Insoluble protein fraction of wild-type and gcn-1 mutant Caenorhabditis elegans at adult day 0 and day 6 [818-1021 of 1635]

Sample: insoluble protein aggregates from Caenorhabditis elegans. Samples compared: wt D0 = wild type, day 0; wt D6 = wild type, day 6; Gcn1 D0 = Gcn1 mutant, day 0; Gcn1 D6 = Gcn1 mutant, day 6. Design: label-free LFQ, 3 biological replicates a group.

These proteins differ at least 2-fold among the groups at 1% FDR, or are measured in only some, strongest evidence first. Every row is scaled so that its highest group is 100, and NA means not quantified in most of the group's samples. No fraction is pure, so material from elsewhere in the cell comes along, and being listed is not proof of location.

- sucl-2, Succinate--CoA ligase [ADP/GDP-forming] subunit alpha, mitochondrial: wt D0 = 100, wt D6 = 40, Gcn1 D0 = 61, Gcn1 D6 = 60
- rps-29, Small ribosomal subunit protein uS14: wt D0 = 84, wt D6 = 42, Gcn1 D0 = 100, Gcn1 D6 = 40
- cct-5, T-complex protein 1 subunit epsilon: wt D0 = 100, wt D6 = 58, Gcn1 D0 = 73, Gcn1 D6 = 45
- ltd-1, Lim and transglutaminase domain protein ltd-1: wt D0 = 31, wt D6 = 96, Gcn1 D0 = NA, Gcn1 D6 = 100
- set-27, protein-histidine N-methyltransferase: wt D0 = 100, wt D6 = 43, Gcn1 D0 = 98, Gcn1 D6 = 43
- let-716, rRNA biogenesis protein RRP5: wt D0 = 73, wt D6 = 53, Gcn1 D0 = 100, Gcn1 D6 = 47
- sig-7, Peptidyl-prolyl cis-trans isomerase sig-7: wt D0 = 33, wt D6 = 100, Gcn1 D0 = 49, Gcn1 D6 = 65
- B0272.3, Probable 3-hydroxyacyl-CoA dehydrogenase B0272.3: wt D0 = 100, wt D6 = 44, Gcn1 D0 = 80, Gcn1 D6 = 56
- CELE_Y116A8C.27, ATP synthase mitochondrial F1 complex assembly factor 2: wt D0 = 100, wt D6 = 27, Gcn1 D0 = 95, Gcn1 D6 = 30
- nex-1, Annexin: wt D0 = 56, wt D6 = 93, Gcn1 D0 = 43, Gcn1 D6 = 100
- C46C2.2, Major facilitator superfamily (MFS) profile domain-containing protein: wt D0 = 39, wt D6 = 90, Gcn1 D0 = 52, Gcn1 D6 = 100
- ddx-23, Probable ATP-dependent RNA helicase DDX23: wt D0 = 43, wt D6 = 100, Gcn1 D0 = 50, Gcn1 D6 = 59
- atp-5, ATP synthase subunit d, mitochondrial: wt D0 = 96, wt D6 = 47, Gcn1 D0 = 100, Gcn1 D6 = 39
- ifo-1, Intermediate Filament Organize: wt D0 = 54, wt D6 = 45, Gcn1 D0 = 100, Gcn1 D6 = 58
- pdi-2, Protein disulfide-isomerase 2: wt D0 = 100, wt D6 = 45, Gcn1 D0 = 71, Gcn1 D6 = 62
- hil-3, Histone H1.3: wt D0 = 28, wt D6 = 100, Gcn1 D0 = 27, Gcn1 D6 = 43
- rpl-14, Large ribosomal subunit protein eL14: wt D0 = 64, wt D6 = 47, Gcn1 D0 = 100, Gcn1 D6 = 43
- rbc-1, RAVE complex protein Rav1 C-terminal domain-containing protein: wt D0 = 38, wt D6 = 76, Gcn1 D0 = 50, Gcn1 D6 = 100
- srp-1, Serine or cysteine protease inhibitor: wt D0 = 41, wt D6 = 100, Gcn1 D0 = 33, Gcn1 D6 = 77
- sacy-1, RNA helicase: wt D0 = 39, wt D6 = 100, Gcn1 D0 = 66, Gcn1 D6 = 62
- sup-36, SUPpressor: wt D0 = 61, wt D6 = 100, Gcn1 D0 = 34, Gcn1 D6 = 95
- CELE_D2030.2, ATP-dependent Clp protease ATP-binding subunit clpX-like, mitochondrial: wt D0 = 100, wt D6 = 46, Gcn1 D0 = 89, Gcn1 D6 = 45
- ZK512.2, Probable ATP-dependent RNA helicase DDX55 homolog: wt D0 = 69, wt D6 = 49, Gcn1 D0 = 100, Gcn1 D6 = 43
- CELE_F17A9.5, NADH:flavin oxidoreductase/NADH oxidase N-terminal domain-containing protein: wt D0 = 100, wt D6 = 29, Gcn1 D0 = 56, Gcn1 D6 = NA
- rps-27A, Ubiquitin-like protein 1-ribosomal protein eS31 fusion protein: wt D0 = 100, wt D6 = 46, Gcn1 D0 = 88, Gcn1 D6 = 36
- pelo-1, Protein pelota homolog: wt D0 = 36, wt D6 = 100, Gcn1 D0 = 39, Gcn1 D6 = 90
- lpd-6, Brix domain-containing protein: wt D0 = 55, wt D6 = 57, Gcn1 D0 = 100, Gcn1 D6 = 42
- usp-5, Ubiquitin carboxyl-terminal hydrolase: wt D0 = 65, wt D6 = 100, Gcn1 D0 = 47, Gcn1 D6 = 94
- lec-4, Galectin: wt D0 = 51, wt D6 = 77, Gcn1 D0 = 45, Gcn1 D6 = 100
- rrp-1, Ribosomal RNA processing protein 1 homolog: wt D0 = 75, wt D6 = 38, Gcn1 D0 = 100, Gcn1 D6 = 44
- bca-2, Carbonic anhydrase: wt D0 = 85, wt D6 = 46, Gcn1 D0 = 100, Gcn1 D6 = 40
- gst-42, Probable maleylacetoacetate isomerase: wt D0 = 100, wt D6 = 40, Gcn1 D0 = 79, Gcn1 D6 = 66
- cct-2, T-complex protein 1 subunit beta: wt D0 = 93, wt D6 = 63, Gcn1 D0 = 100, Gcn1 D6 = 48
- scav-3, Sensory neuron membrane protein 2: wt D0 = 37, wt D6 = 68, Gcn1 D0 = NA, Gcn1 D6 = 100
- ifb-2, Intermediate filament protein ifb-2: wt D0 = 44, wt D6 = 83, Gcn1 D0 = 75, Gcn1 D6 = 100
- F26E4.3, Uncharacterized peptidase C1-like protein F26E4.3: wt D0 = 42, wt D6 = 100, Gcn1 D0 = 60, Gcn1 D6 = 92
- wago-4, Argonaute protein wago-4: wt D0 = 100, wt D6 = 43, Gcn1 D0 = 82, Gcn1 D6 = 53
- rpl-13, Large ribosomal subunit protein eL13: wt D0 = 65, wt D6 = 41, Gcn1 D0 = 100, Gcn1 D6 = 42
- CELE_Y40C5A.4, GP-PDE domain-containing protein: wt D0 = 100, wt D6 = 32, Gcn1 D0 = 67, Gcn1 D6 = 34
- rps-9, Small ribosomal subunit protein uS4: wt D0 = 88, wt D6 = 42, Gcn1 D0 = 100, Gcn1 D6 = 43
- rps-18, Small ribosomal subunit protein uS13: wt D0 = 70, wt D6 = 51, Gcn1 D0 = 100, Gcn1 D6 = 48
- dsc-4, Microsomal triglyceride transfer protein homolog: wt D0 = 100, wt D6 = 41, Gcn1 D0 = 99, Gcn1 D6 = 74
- rhr-1, Ammonium transporter AmtB-like domain-containing protein: wt D0 = 41, wt D6 = 53, Gcn1 D0 = 46, Gcn1 D6 = 100
- pmk-3, Mitogen-activated protein kinase pmk-3: wt D0 = 28, wt D6 = 100, Gcn1 D0 = 39, Gcn1 D6 = 63
- CELE_H04M03.3, DeHydrogenases, Short chain: wt D0 = 46, wt D6 = 74, Gcn1 D0 = 26, Gcn1 D6 = 100
- elo-6, Long chain fatty acid elongase 6: wt D0 = 100, wt D6 = 31, Gcn1 D0 = 80, Gcn1 D6 = 46
- F46H5.3, Probable arginine kinase F46H5.3: wt D0 = 100, wt D6 = 50, Gcn1 D0 = 92, Gcn1 D6 = 55
- rpl-7A, Large ribosomal subunit protein eL8: wt D0 = 63, wt D6 = 43, Gcn1 D0 = 100, Gcn1 D6 = 54
- ver-3, Tyrosine-protein kinase receptor ver-3: wt D0 = 46, wt D6 = 83, Gcn1 D0 = 38, Gcn1 D6 = 100
- CELE_R10E9.2, Major sperm protein: wt D0 = 57, wt D6 = NA, Gcn1 D0 = 100, Gcn1 D6 = 31
- cfim-1, Cleavage and polyadenylation specificity factor subunit 5: wt D0 = 70, wt D6 = 100, Gcn1 D0 = 36, Gcn1 D6 = 79
- C03B1.14, CHANNEL_COLICIN domain-containing protein: wt D0 = 24, wt D6 = 100, Gcn1 D0 = NA, Gcn1 D6 = 59
- pab-2, Polyadenylate-binding protein: wt D0 = 51, wt D6 = 100, Gcn1 D0 = 46, Gcn1 D6 = 93
- nra-1, Nicotinic receptor-associated protein 1: wt D0 = 45, wt D6 = 100, Gcn1 D0 = 33, Gcn1 D6 = 63
- spr-5, Lysine-specific histone demethylase 1: wt D0 = 49, wt D6 = 100, Gcn1 D0 = 40, Gcn1 D6 = 92
- isw-1, Chromatin-remodeling complex ATPase chain isw-1: wt D0 = 48, wt D6 = 100, Gcn1 D0 = 45, Gcn1 D6 = 71
- pgp-8, p-GlycoProtein related: wt D0 = NA, wt D6 = 100, Gcn1 D0 = NA, Gcn1 D6 = 38
- CELE_F58B3.6, Interferon-related developmental regulator N-terminal domain-containing protein: wt D0 = 39, wt D6 = 100, Gcn1 D0 = 39, Gcn1 D6 = 91
- lpd-9, LiPid Depleted: wt D0 = 100, wt D6 = NA, Gcn1 D0 = 62, Gcn1 D6 = 33
- cpg-1, Chondroitin proteoglycan 1: wt D0 = 37, wt D6 = 100, Gcn1 D0 = 35, Gcn1 D6 = 84
- rpl-26, Large ribosomal subunit protein uL24: wt D0 = 79, wt D6 = 49, Gcn1 D0 = 100, Gcn1 D6 = 51
- lin-36, Protein lin-36: wt D0 = 25, wt D6 = 100, Gcn1 D0 = NA, Gcn1 D6 = 64
- rnp-7, U1 small nuclear ribonucleoprotein 70 kDa: wt D0 = 42, wt D6 = 98, Gcn1 D0 = 61, Gcn1 D6 = 100
- cec-5, Chromo domain-containing protein: wt D0 = 42, wt D6 = 97, Gcn1 D0 = 49, Gcn1 D6 = 100
- pxn-1, Peroxidasin homolog pxn-1: wt D0 = 95, wt D6 = NA, Gcn1 D0 = 100, Gcn1 D6 = 33
- CELE_F53F4.16, Uncharacterized protein: wt D0 = 100, wt D6 = 33, Gcn1 D0 = 87, Gcn1 D6 = 49
- F44E2.3, Uncharacterized protein F44E2.3: wt D0 = 24, wt D6 = 100, Gcn1 D0 = NA, Gcn1 D6 = 83
- cbs-1, Cystathionine beta-synthase cbs-1: wt D0 = 100, wt D6 = 42, Gcn1 D0 = 64, Gcn1 D6 = 79
- mrpl-13, Ribosomal protein L13: wt D0 = 57, wt D6 = 51, Gcn1 D0 = 100, Gcn1 D6 = 42
- jmjd-1.2, Lysine-specific demethylase 7 homolog: wt D0 = 32, wt D6 = 100, Gcn1 D0 = NA, Gcn1 D6 = NA
- sucl-1, Succinate--CoA ligase [ADP/GDP-forming] subunit alpha, mitochondrial: wt D0 = 100, wt D6 = 45, Gcn1 D0 = 47, Gcn1 D6 = 56
- atg-5, Autophagy-related protein 5: wt D0 = 48, wt D6 = 100, Gcn1 D0 = 37, Gcn1 D6 = 74
- adsl-1, Adenylosuccinate lyase: wt D0 = 100, wt D6 = 41, Gcn1 D0 = 73, Gcn1 D6 = 53
- rhi-1, Probable rho GDP-dissociation inhibitor: wt D0 = 52, wt D6 = 99, Gcn1 D0 = 44, Gcn1 D6 = 100
- ampd-1, AMP deaminase: wt D0 = 100, wt D6 = 49, Gcn1 D0 = 76, Gcn1 D6 = 53
- CELE_D1054.8, DeHydrogenases, Short chain: wt D0 = 100, wt D6 = 33, Gcn1 D0 = 66, Gcn1 D6 = 45
- rps-12, Small ribosomal subunit protein eS12: wt D0 = 52, wt D6 = 44, Gcn1 D0 = 100, Gcn1 D6 = 35
- cyc-2.1, Cytochrome c 2.1: wt D0 = 100, wt D6 = 36, Gcn1 D0 = 71, Gcn1 D6 = 52
- bckd-1b, 2-oxoisovalerate dehydrogenase subunit beta, mitochondrial: wt D0 = 100, wt D6 = 45, Gcn1 D0 = 88, Gcn1 D6 = 64
- CELE_T10B5.3, Small-subunit processome Utp12 domain-containing protein: wt D0 = 100, wt D6 = 54, Gcn1 D0 = 98, Gcn1 D6 = 40
- aagr-4, Glycoside hydrolase family 31 N-terminal domain-containing protein: wt D0 = 100, wt D6 = 43, Gcn1 D0 = 91, Gcn1 D6 = 51
- dpy-10, Cuticle collagen dpy-10: wt D0 = 28, wt D6 = NA, Gcn1 D0 = 100, Gcn1 D6 = 79
- sdha-2, Succinate dehydrogenase [ubiquinone] flavoprotein subunit, mitochondrial: wt D0 = 100, wt D6 = 45, Gcn1 D0 = 88, Gcn1 D6 = 69
- rplp-2.1, Large ribosomal subunit protein P2: wt D0 = 42, wt D6 = 57, Gcn1 D0 = 100, Gcn1 D6 = 43
- daf-22, Non-specific lipid-transfer protein-like 2: wt D0 = 100, wt D6 = 47, Gcn1 D0 = 81, Gcn1 D6 = 56
- cdk-2, Cyclin-dependent kinase 2: wt D0 = 92, wt D6 = NA, Gcn1 D0 = 100, Gcn1 D6 = 34
- wapl-1, Wings apart-like protein homolog 1: wt D0 = 40, wt D6 = 100, Gcn1 D0 = 48, Gcn1 D6 = 83
- acox-1.5, Probable acyl-coenzyme A oxidase acox-1.5: wt D0 = 100, wt D6 = 41, Gcn1 D0 = 92, Gcn1 D6 = 90
- F54A3.5, MICOS complex subunit Mic10: wt D0 = 100, wt D6 = 42, Gcn1 D0 = 95, Gcn1 D6 = 37
- pbrm-1, Bromo domain-containing protein: wt D0 = 37, wt D6 = 100, Gcn1 D0 = 35, Gcn1 D6 = 54
- snr-6, Probable small nuclear ribonucleoprotein E: wt D0 = 42, wt D6 = 100, Gcn1 D0 = 36, Gcn1 D6 = 100
- pri-2, DNA primase large subunit: wt D0 = 48, wt D6 = 100, Gcn1 D0 = 35, Gcn1 D6 = 89
- rcs-1, RING-type domain-containing protein: wt D0 = 40, wt D6 = 97, Gcn1 D0 = 55, Gcn1 D6 = 100
- mrps-18C, Large ribosomal subunit protein uL3m: wt D0 = 73, wt D6 = 46, Gcn1 D0 = 100, Gcn1 D6 = 43
- cam-1, Tyrosine-protein kinase receptor cam-1: wt D0 = 32, wt D6 = 93, Gcn1 D0 = 40, Gcn1 D6 = 100
- CELE_ZK1058.9, Uncharacterized protein: wt D0 = 40, wt D6 = 100, Gcn1 D0 = 67, Gcn1 D6 = 79
- lam-1, Laminin subunit beta-1: wt D0 = 45, wt D6 = 100, Gcn1 D0 = 57, Gcn1 D6 = 82
- col-92, Nematode cuticle collagen N-terminal domain-containing protein: wt D0 = 98, wt D6 = NA, Gcn1 D0 = 100, Gcn1 D6 = 35
- CELE_ZK484.3, Histone H1: wt D0 = 34, wt D6 = 26, Gcn1 D0 = 100, Gcn1 D6 = NA
- CELE_W10C8.5, arginine kinase: wt D0 = 100, wt D6 = 48, Gcn1 D0 = 93, Gcn1 D6 = 56
- dnj-10, DnaJ homolog dnj-10: wt D0 = 89, wt D6 = 52, Gcn1 D0 = 100, Gcn1 D6 = 39
- sod-2, Superoxide dismutase [Mn] 1, mitochondrial: wt D0 = 100, wt D6 = 43, Gcn1 D0 = 62, Gcn1 D6 = 47
- spt-5, Transcription elongation factor SPT5: wt D0 = 45, wt D6 = 100, Gcn1 D0 = 53, Gcn1 D6 = 68
- mua-6, Intermediate filament protein ifa-2: wt D0 = 47, wt D6 = 100, Gcn1 D0 = 63, Gcn1 D6 = 88
- B0511.6, ATP-dependent RNA helicase: wt D0 = 70, wt D6 = 41, Gcn1 D0 = 100, Gcn1 D6 = 41
- CELE_Y7A5A.1, Delta(24)-sterol reductase: wt D0 = 80, wt D6 = 37, Gcn1 D0 = 100, Gcn1 D6 = 54
- cest-25, Carboxylesterase type B domain-containing protein: wt D0 = 77, wt D6 = 67, Gcn1 D0 = 46, Gcn1 D6 = 100
- CELE_F10E7.5, Ribosome assembly factor mrt4: wt D0 = 59, wt D6 = 53, Gcn1 D0 = 100, Gcn1 D6 = 40
- tag-196, Cathepsin F: wt D0 = 42, wt D6 = 100, Gcn1 D0 = 40, Gcn1 D6 = 82
- lbp-3, Fatty acid-binding protein homolog 3: wt D0 = 72, wt D6 = 100, Gcn1 D0 = 40, Gcn1 D6 = 69
- hmg-12, High mobility group protein hmg-12: wt D0 = 34, wt D6 = 100, Gcn1 D0 = 46, Gcn1 D6 = 54
- rpl-6, Large ribosomal subunit protein eL6: wt D0 = 66, wt D6 = 49, Gcn1 D0 = 100, Gcn1 D6 = 58
- F07F6.4, Uncharacterized protein F07F6.4: wt D0 = 88, wt D6 = 42, Gcn1 D0 = 100, Gcn1 D6 = 42
- atp-4, ATP synthase-coupling factor 6, mitochondrial: wt D0 = 55, wt D6 = 61, Gcn1 D0 = 100, Gcn1 D6 = 36
- aipl-1, Anaphase-promoting complex subunit 4-like WD40 domain-containing protein: wt D0 = 65, wt D6 = 100, Gcn1 D0 = 46, Gcn1 D6 = 97
- CELE_D2023.6, ABC1 atypical kinase-like domain-containing protein: wt D0 = 68, wt D6 = 31, Gcn1 D0 = 100, Gcn1 D6 = 43
- spg-7, AFG3-like protein spg-7: wt D0 = 100, wt D6 = 46, Gcn1 D0 = 100, Gcn1 D6 = 51
- gstk-1, Glutathione S-transferase kappa 1: wt D0 = 100, wt D6 = 39, Gcn1 D0 = 95, Gcn1 D6 = 53
- rplp-2.2, Large ribosomal subunit protein P2: wt D0 = 38, wt D6 = 64, Gcn1 D0 = 100, Gcn1 D6 = 43
- pcp-1, Putative serine protease pcp-1: wt D0 = 82, wt D6 = 91, Gcn1 D0 = 100, Gcn1 D6 = 24
- CELE_K01H12.4, Breast cancer type 2 susceptibility protein homolog: wt D0 = 61, wt D6 = 32, Gcn1 D0 = 100, Gcn1 D6 = NA
- pgl-1, Guanyl-specific ribonuclease pgl-1: wt D0 = 100, wt D6 = 49, Gcn1 D0 = 69, Gcn1 D6 = 49
- sluh-7, Pre-mRNA-splicing factor SLU7: wt D0 = NA, wt D6 = 100, Gcn1 D0 = 29, Gcn1 D6 = 42
- chmp-7, Charged multivesicular body protein 7: wt D0 = 40, wt D6 = 100, Gcn1 D0 = 32, Gcn1 D6 = 64
- rpl-3, Large ribosomal subunit protein uL3: wt D0 = 74, wt D6 = 50, Gcn1 D0 = 100, Gcn1 D6 = 54
- mrps-34, Mitochondrial Ribosomal Protein, Small: wt D0 = 93, wt D6 = 55, Gcn1 D0 = 100, Gcn1 D6 = 42
- T26G10.1, Putative ATP-dependent RNA helicase T26G10.1: wt D0 = 65, wt D6 = 58, Gcn1 D0 = 100, Gcn1 D6 = 41
- sars-1, Probable serine--tRNA ligase, cytoplasmic: wt D0 = 67, wt D6 = 86, Gcn1 D0 = 47, Gcn1 D6 = 100
- rpl-38, Large ribosomal subunit protein eL38: wt D0 = NA, wt D6 = NA, Gcn1 D0 = 100, Gcn1 D6 = 28
- rps-8, Small ribosomal subunit protein eS8: wt D0 = 83, wt D6 = 48, Gcn1 D0 = 100, Gcn1 D6 = 56
- znf-593, Zinc finger protein 593 homolog: wt D0 = 29, wt D6 = NA, Gcn1 D0 = 100, Gcn1 D6 = NA
- cdr-6, CaDmium Responsive: wt D0 = 69, wt D6 = 39, Gcn1 D0 = 100, Gcn1 D6 = 65
- CELE_Y45G5AM.3, FBA_2 domain-containing protein: wt D0 = NA, wt D6 = 79, Gcn1 D0 = 31, Gcn1 D6 = 100
- sptl-3, Serine palmitoyltransferase 3: wt D0 = 90, wt D6 = 42, Gcn1 D0 = 100, Gcn1 D6 = 52
- lin-9, Protein lin-9: wt D0 = NA, wt D6 = 100, Gcn1 D0 = 26, Gcn1 D6 = 62
- Y43F8C.13, Nucleoside hydrolase: wt D0 = 92, wt D6 = 44, Gcn1 D0 = 100, Gcn1 D6 = 65
- col-143, Nematode cuticle collagen N-terminal domain-containing protein: wt D0 = 24, wt D6 = 53, Gcn1 D0 = 26, Gcn1 D6 = 100
- rpl-27a, Large ribosomal subunit protein uL15: wt D0 = 62, wt D6 = 48, Gcn1 D0 = 100, Gcn1 D6 = 51
- CELE_Y71H2AM.11, Peptidase M20 dimerisation domain-containing protein: wt D0 = 75, wt D6 = 59, Gcn1 D0 = 47, Gcn1 D6 = 100
- vrk-1, Serine/threonine-protein kinase VRK1: wt D0 = 43, wt D6 = 100, Gcn1 D0 = 50, Gcn1 D6 = 68
- ril-1, RNAi-Induced Longevity: wt D0 = 100, wt D6 = 39, Gcn1 D0 = 24, Gcn1 D6 = 31
- unc-95, LIM domain-containing protein unc-95: wt D0 = 100, wt D6 = 41, Gcn1 D0 = 98, Gcn1 D6 = 55
- eelo-2, Peptidase M3A/M3B catalytic domain-containing protein: wt D0 = 100, wt D6 = 48, Gcn1 D0 = 89, Gcn1 D6 = 47
- ajm-1, Apical junction molecule ajm-1: wt D0 = 46, wt D6 = 100, Gcn1 D0 = 72, Gcn1 D6 = 100
- mtk-1, Protein kinase domain-containing protein: wt D0 = 30, wt D6 = 82, Gcn1 D0 = 44, Gcn1 D6 = 100
- mrps-28, Mitochondrial Ribosomal Protein, Small: wt D0 = 65, wt D6 = 45, Gcn1 D0 = 100, Gcn1 D6 = 40
- B0416.5, Uncharacterized protein B0416.5: wt D0 = 33, wt D6 = 100, Gcn1 D0 = 64, Gcn1 D6 = 84
- CELE_Y94H6A.10, Ulp1 protease family, C-terminal catalytic domain containing protein: wt D0 = 35, wt D6 = 73, Gcn1 D0 = 37, Gcn1 D6 = 100
- rps-26, Small ribosomal subunit protein eS26: wt D0 = 88, wt D6 = 46, Gcn1 D0 = 100, Gcn1 D6 = 53
- cku-70, Ku domain-containing protein: wt D0 = 49, wt D6 = 100, Gcn1 D0 = 40, Gcn1 D6 = 80
- C18D11.1, Uncharacterized protein: wt D0 = 35, wt D6 = 68, Gcn1 D0 = 47, Gcn1 D6 = 100
- rps-2, Small ribosomal subunit protein uS5: wt D0 = 95, wt D6 = 48, Gcn1 D0 = 100, Gcn1 D6 = 49
- CELE_T23G11.7, Vacuolar protein sorting-associated protein VTA1 homolog: wt D0 = 53, wt D6 = 66, Gcn1 D0 = 37, Gcn1 D6 = 100
- tba-4, Tubulin alpha chain: wt D0 = 83, wt D6 = 44, Gcn1 D0 = 100, Gcn1 D6 = 43
- irld-23, Receptor L-domain domain-containing protein: wt D0 = 66, wt D6 = NA, Gcn1 D0 = 100, Gcn1 D6 = 37
- wwp-1, E3 ubiquitin-protein ligase wwp-1: wt D0 = 43, wt D6 = 97, Gcn1 D0 = 57, Gcn1 D6 = 100
- glb-1, Globin-like protein: wt D0 = 100, wt D6 = 37, Gcn1 D0 = 74, Gcn1 D6 = 62
- ipgm-1, 2,3-bisphosphoglycerate-independent phosphoglycerate mutase: wt D0 = 100, wt D6 = 48, Gcn1 D0 = 83, Gcn1 D6 = 67
- mel-28, Protein mel-28: wt D0 = 39, wt D6 = 100, Gcn1 D0 = 44, Gcn1 D6 = 64
- ubc-26, Ubiquitin-conjugating enzyme E2 J2: wt D0 = 100, wt D6 = 38, Gcn1 D0 = 98, Gcn1 D6 = NA
- unc-60, Actin-depolymerizing factor 2, isoform c: wt D0 = 55, wt D6 = 79, Gcn1 D0 = 44, Gcn1 D6 = 100
- gpd-3/gpd-2, Glyceraldehyde-3-phosphate dehydrogenase 3: wt D0 = 100, wt D6 = 50, Gcn1 D0 = 75, Gcn1 D6 = 56
- rab-10, Ras-related protein Rab-10: wt D0 = 38, wt D6 = 78, Gcn1 D0 = 41, Gcn1 D6 = 100
- dpy-31, Zinc metalloproteinase dpy-31: wt D0 = NA, wt D6 = 78, Gcn1 D0 = 34, Gcn1 D6 = 100
- cra-1, N-terminal acetyltransferase B complex subunit NAA25 homolog: wt D0 = 99, wt D6 = 50, Gcn1 D0 = 100, Gcn1 D6 = 58
- snx-6, PX domain-containing protein: wt D0 = 89, wt D6 = 99, Gcn1 D0 = 44, Gcn1 D6 = 100
- pmp-1, ABC transporter domain-containing protein: wt D0 = 92, wt D6 = 38, Gcn1 D0 = 100, Gcn1 D6 = 53
- sdz-24, OB domain-containing protein: wt D0 = 70, wt D6 = NA, Gcn1 D0 = 100, Gcn1 D6 = 40
- CELE_Y59A8B.8, Gamma-soluble NSF attachment protein: wt D0 = 57, wt D6 = NA, Gcn1 D0 = 34, Gcn1 D6 = 100
- acdh-8, medium-chain acyl-CoA dehydrogenase: wt D0 = 100, wt D6 = NA, Gcn1 D0 = 77, Gcn1 D6 = 34
- yop-1, Receptor expression-enhancing protein: wt D0 = 70, wt D6 = 42, Gcn1 D0 = 100, Gcn1 D6 = 38
- rpb-2, DNA-directed RNA polymerase II subunit RPB2: wt D0 = 56, wt D6 = 100, Gcn1 D0 = 49, Gcn1 D6 = 84
- rba-1, Probable histone-binding protein rba-1: wt D0 = 35, wt D6 = 100, Gcn1 D0 = 39, Gcn1 D6 = 70
- chdp-1, Calponin homology domain-containing protein: wt D0 = 38, wt D6 = 100, Gcn1 D0 = 36, Gcn1 D6 = 59
- mrp-7, Multidrug resistance protein mrp-7: wt D0 = 80, wt D6 = 41, Gcn1 D0 = 100, Gcn1 D6 = 47
- ect-2, Protein ECT2: wt D0 = NA, wt D6 = 100, Gcn1 D0 = 36, Gcn1 D6 = 55
- C32F10.8, alanine transaminase: wt D0 = 100, wt D6 = 47, Gcn1 D0 = 59, Gcn1 D6 = 62
- crn-4, 3'-5' exonuclease crn-4: wt D0 = 36, wt D6 = 100, Gcn1 D0 = NA, Gcn1 D6 = 64
- spe-15, Myosin motor domain-containing protein: wt D0 = 42, wt D6 = NA, Gcn1 D0 = 100, Gcn1 D6 = NA
- plin-1, Perilipin-1 homolog: wt D0 = 100, wt D6 = 57, Gcn1 D0 = 78, Gcn1 D6 = 45
- asp-5, Peptidase A1 domain-containing protein: wt D0 = 42, wt D6 = 92, Gcn1 D0 = 55, Gcn1 D6 = 100
- spp-14, Saposin B-type domain-containing protein: wt D0 = NA, wt D6 = 100, Gcn1 D0 = 33, Gcn1 D6 = 85
- cpz-1, Cathepsin Z-1: wt D0 = 50, wt D6 = 55, Gcn1 D0 = 35, Gcn1 D6 = 100
- rfc-3, Replication factor C subunit 3: wt D0 = 46, wt D6 = 100, Gcn1 D0 = 46, Gcn1 D6 = 55
- smrd-1, SWI/SNF-related matrix-associated actin-dependent regulator of chromatin subfamily A containing DEAD/H box 1 homolog: wt D0 = 45, wt D6 = 100, Gcn1 D0 = 42, Gcn1 D6 = 47
- CELE_F17C8.9, Aspartate dehydrogenase domain-containing protein: wt D0 = 100, wt D6 = 48, Gcn1 D0 = 93, Gcn1 D6 = 49
- rpl-23, Large ribosomal subunit protein uL14: wt D0 = 76, wt D6 = 46, Gcn1 D0 = 100, Gcn1 D6 = 54
- tin-44, Probable mitochondrial import inner membrane translocase subunit tin-44: wt D0 = 93, wt D6 = 49, Gcn1 D0 = 100, Gcn1 D6 = 51
- pes-8, Patterned Expression Site: wt D0 = 40, wt D6 = 100, Gcn1 D0 = 89, Gcn1 D6 = 94
- teg-4, Splicing factor 3B subunit 3: wt D0 = 59, wt D6 = 100, Gcn1 D0 = 45, Gcn1 D6 = 99
- acl-7, Dihydroxyacetone phosphate acyltransferase: wt D0 = 100, wt D6 = 33, Gcn1 D0 = 92, Gcn1 D6 = 42
- rnp-4, RNA-binding protein rnp-4: wt D0 = 68, wt D6 = 100, Gcn1 D0 = 35, Gcn1 D6 = 59
- spl-1, Sphingosine-1-phosphate lyase: wt D0 = 100, wt D6 = 46, Gcn1 D0 = 74, Gcn1 D6 = 81
- rpl-15, Large ribosomal subunit protein eL15: wt D0 = 79, wt D6 = 47, Gcn1 D0 = 100, Gcn1 D6 = 48
- klp-19, Kinesin-like protein klp-19: wt D0 = 39, wt D6 = 100, Gcn1 D0 = 55, Gcn1 D6 = 65
- nlt-1, Non-specific lipid-transfer protein-like 1: wt D0 = 93, wt D6 = NA, Gcn1 D0 = 100, Gcn1 D6 = 35
- grl-16, Ground-like domain-containing protein: wt D0 = 58, wt D6 = 49, Gcn1 D0 = 100, Gcn1 D6 = 41
- acs-22, Very long-chain fatty acid transport protein: wt D0 = 78, wt D6 = 40, Gcn1 D0 = 100, Gcn1 D6 = 84
- tdrd-3, Survival of motor neuron-related-splicing factor 30: wt D0 = 100, wt D6 = 36, Gcn1 D0 = 87, Gcn1 D6 = NA
- F27D4.1, Probable electron transfer flavoprotein subunit alpha, mitochondrial: wt D0 = 100, wt D6 = 46, Gcn1 D0 = 77, Gcn1 D6 = 54
- cuc-1, Copper transport protein ATOX1: wt D0 = 100, wt D6 = 37, Gcn1 D0 = 98, Gcn1 D6 = NA
- mrpl-44, Large ribosomal subunit protein mL44: wt D0 = 74, wt D6 = 43, Gcn1 D0 = 100, Gcn1 D6 = 47
- 2O16, 2O16: wt D0 = 59, wt D6 = 50, Gcn1 D0 = 100, Gcn1 D6 = 33
- grld-1, RRM domain-containing protein: wt D0 = 50, wt D6 = 98, Gcn1 D0 = 53, Gcn1 D6 = 100